## Human stool polar metabolites under omnivore, vegan and exclusive enteral nutrition diets (HILIC positive mode)

Healthy adults ate an omnivore diet, a vegan diet or a fiber-free exclusive enteral nutrition formula (Modulen), and daily stool was profiled by LC-MS. Omnivore and formula participants lived on an inpatient unit with controlled menus. Vegans kept their usual diet as outpatients and collected stool at home. Partway through, all participants received oral vancomycin and neomycin plus a polyethylene glycol bowel purge to deplete the gut microbiota, and samples from before and after that step are pooled here.

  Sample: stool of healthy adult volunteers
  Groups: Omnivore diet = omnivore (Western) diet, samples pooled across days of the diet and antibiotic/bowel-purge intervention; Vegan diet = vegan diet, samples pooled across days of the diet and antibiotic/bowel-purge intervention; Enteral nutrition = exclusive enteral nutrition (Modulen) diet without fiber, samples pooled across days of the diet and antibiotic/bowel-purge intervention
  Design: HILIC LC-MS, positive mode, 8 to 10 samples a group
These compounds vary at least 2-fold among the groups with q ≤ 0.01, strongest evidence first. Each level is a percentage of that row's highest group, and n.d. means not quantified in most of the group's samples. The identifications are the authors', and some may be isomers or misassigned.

Anserine: Omnivore diet = 100, Vegan diet = <1, Enteral nutrition = 16; 3-Methylhistidine: Omnivore diet = 100, Vegan diet = 6, Enteral nutrition = 9; Trigonelline: Omnivore diet = 51, Vegan diet = 100, Enteral nutrition = 6; Caffeine: Omnivore diet = 2, Vegan diet = 100, Enteral nutrition = <1; Methyl N-methylanthranilate: Omnivore diet = 28, Vegan diet = 9, Enteral nutrition = 100; CAR 4:0;O: Omnivore diet = 100, Vegan diet = 8, Enteral nutrition = 7; Ureidopropionic acid: Omnivore diet = 100, Vegan diet = 77, Enteral nutrition = 7; CAR 16:0: Omnivore diet = 17, Vegan diet = 5, Enteral nutrition = 100; Ectoine: Omnivore diet = 100, Vegan diet = 70, Enteral nutrition = 7; Bilirubin: Omnivore diet = 30, Vegan diet = 7, Enteral nutrition = 100; CAR DC3:0(2Me): Omnivore diet = 100, Vegan diet = 7, Enteral nutrition = 28; Ribothymidine: Omnivore diet = 78, Vegan diet = 100, Enteral nutrition = 11; N-Methylproline: Omnivore diet = 46, Vegan diet = 100, Enteral nutrition = 9; CAR 20:0: Omnivore diet = 79, Vegan diet = 7, Enteral nutrition = 100; CAR 9:0: Omnivore diet = 8, Vegan diet = 11, Enteral nutrition = 100; Piperine: Omnivore diet = 44, Vegan diet = 100, Enteral nutrition = 14; Asparagine: Omnivore diet = 7, Vegan diet = 14, Enteral nutrition = 100; CAR 18:0: Omnivore diet = 50, Vegan diet = 14, Enteral nutrition = 100; Lysine: Omnivore diet = 35, Vegan diet = 20, Enteral nutrition = 100; Imidazolepropionic acid: Omnivore diet = 100, Vegan diet = 69, Enteral nutrition = 12; Methylimidazoleacetic acid: Omnivore diet = 100, Vegan diet = 14, Enteral nutrition = 14; 5-Methylcytosine: Omnivore diet = 38, Vegan diet = 100, Enteral nutrition = 10; CAR 10:0: Omnivore diet = 7, Vegan diet = 8, Enteral nutrition = 100; Histidine: Omnivore diet = 23, Vegan diet = 12, Enteral nutrition = 100; LPE 18:2: Omnivore diet = 21, Vegan diet = 100, Enteral nutrition = 9; Hypoxanthine: Omnivore diet = 100, Vegan diet = 89, Enteral nutrition = 29; Nicotinic acid: Omnivore diet = 100, Vegan diet = 100, Enteral nutrition = 22; CAR 5:0: Omnivore diet = 100, Vegan diet = 10, Enteral nutrition = 39.
3-Dehydroxycarnitine: Omnivore diet = 100, Vegan diet = 29, Enteral nutrition = 18; Hydroxyproline: Omnivore diet = 100, Vegan diet = 42, Enteral nutrition = 17; Phosphocholine: Omnivore diet = 42, Vegan diet = 100, Enteral nutrition = 8; Histidinol: Omnivore diet = 70, Vegan diet = 100, Enteral nutrition = 19; Gly-Gly: Omnivore diet = 16, Vegan diet = 17, Enteral nutrition = 100; N6-Acetyllysine: Omnivore diet = 68, Vegan diet = 100, Enteral nutrition = 25; CAR 14:0: Omnivore diet = 36, Vegan diet = 16, Enteral nutrition = 100; CAR 5:1: Omnivore diet = 100, Vegan diet = 24, Enteral nutrition = 65; Tryptophan: Omnivore diet = 38, Vegan diet = 30, Enteral nutrition = 100; LPC 16:1: Omnivore diet = 18, Vegan diet = 23, Enteral nutrition = 100; N-Acetylhistamine: Omnivore diet = 100, Vegan diet = 89, Enteral nutrition = 12; Phenylalanine: Omnivore diet = 51, Vegan diet = 28, Enteral nutrition = 100; Proline: Omnivore diet = 44, Vegan diet = 31, Enteral nutrition = 100; Isoleucine: Omnivore diet = 56, Vegan diet = 31, Enteral nutrition = 100; Ornithine: Omnivore diet = 40, Vegan diet = 33, Enteral nutrition = 100; LPC 18:3: Omnivore diet = 18, Vegan diet = 18, Enteral nutrition = 100; Sphingosine: Omnivore diet = 61, Vegan diet = 24, Enteral nutrition = 100; Leucine: Omnivore diet = 58, Vegan diet = 33, Enteral nutrition = 100; Methylguanidine: Omnivore diet = 100, Vegan diet = 30, Enteral nutrition = 59; Pterin: Omnivore diet = 83, Vegan diet = 100, Enteral nutrition = 35; Tyrosine: Omnivore diet = 54, Vegan diet = 32, Enteral nutrition = 100; N-Acetylgalactosamine: Omnivore diet = 100, Vegan diet = 68, Enteral nutrition = 34; Ala-Ala: Omnivore diet = 100, Vegan diet = 62, Enteral nutrition = 27; N6,N6,N6-Trimethyllysine: Omnivore diet = 100, Vegan diet = 51, Enteral nutrition = 35; LPC 20:1: Omnivore diet = 24, Vegan diet = 100, Enteral nutrition = 68; LPC 18:1: Omnivore diet = 23, Vegan diet = 100, Enteral nutrition = 48; N-Acetylputrescine: Omnivore diet = 62, Vegan diet = 100, Enteral nutrition = 24; LPC 14:0: Omnivore diet = 24, Vegan diet = 23, Enteral nutrition = 100.
CAR 8:0: Omnivore diet = 51, Vegan diet = 25, Enteral nutrition = 100; CAR 16:0;O: Omnivore diet = 57, Vegan diet = 27, Enteral nutrition = 100; 6,8-Dihydroxypurine: Omnivore diet = 81, Vegan diet = 100, Enteral nutrition = 37; LPC 16:0: Omnivore diet = 44, Vegan diet = 45, Enteral nutrition = 100; Pipecolic acid: Omnivore diet = 100, Vegan diet = 95, Enteral nutrition = 41; Thymidine: Omnivore diet = 100, Vegan diet = 66, Enteral nutrition = 39; Methionine: Omnivore diet = 68, Vegan diet = 44, Enteral nutrition = 100; N-Acetylarginine: Omnivore diet = 77, Vegan diet = 100, Enteral nutrition = 38; Alanine: Omnivore diet = 62, Vegan diet = 44, Enteral nutrition = 100; CAR 4:0: Omnivore diet = 100, Vegan diet = 30, Enteral nutrition = 33; Deoxycytidine: Omnivore diet = 100, Vegan diet = 98, Enteral nutrition = 37; Cytosine: Omnivore diet = 39, Vegan diet = 100, Enteral nutrition = 36; trans-3-Hydroxycotinine: Omnivore diet = 35, Vegan diet = 100, Enteral nutrition = 42; 2'-O-Methyladenosine: Omnivore diet = 70, Vegan diet = 100, Enteral nutrition = 43; LPC 18:2: Omnivore diet = 35, Vegan diet = 100, Enteral nutrition = 44; Acetaminophen: Omnivore diet = 69, Vegan diet = 43, Enteral nutrition = 100; Biliverdin: Omnivore diet = 69, Vegan diet = 50, Enteral nutrition = 100; Sphinganine: Omnivore diet = 66, Vegan diet = 47, Enteral nutrition = 100; Glutamine: Omnivore diet = 52, Vegan diet = 44, Enteral nutrition = 100; Xanthine: Omnivore diet = 100, Vegan diet = 92, Enteral nutrition = 40; Glycine: Omnivore diet = 55, Vegan diet = 44, Enteral nutrition = 100; Threonine: Omnivore diet = 55, Vegan diet = 48, Enteral nutrition = 100; Carnitine: Omnivore diet = 70, Vegan diet = 50, Enteral nutrition = 100.

Meat-derived anserine and 3-methylhistidine peak in the omnivore group. Caffeine, trigonelline and piperine, markers of coffee, legumes and pepper, peak in vegans, which may partly reflect their unrestricted outpatient diet. Several acylcarnitines (CAR 9:0, 10:0, 16:0, 18:0) peak with the enteral formula.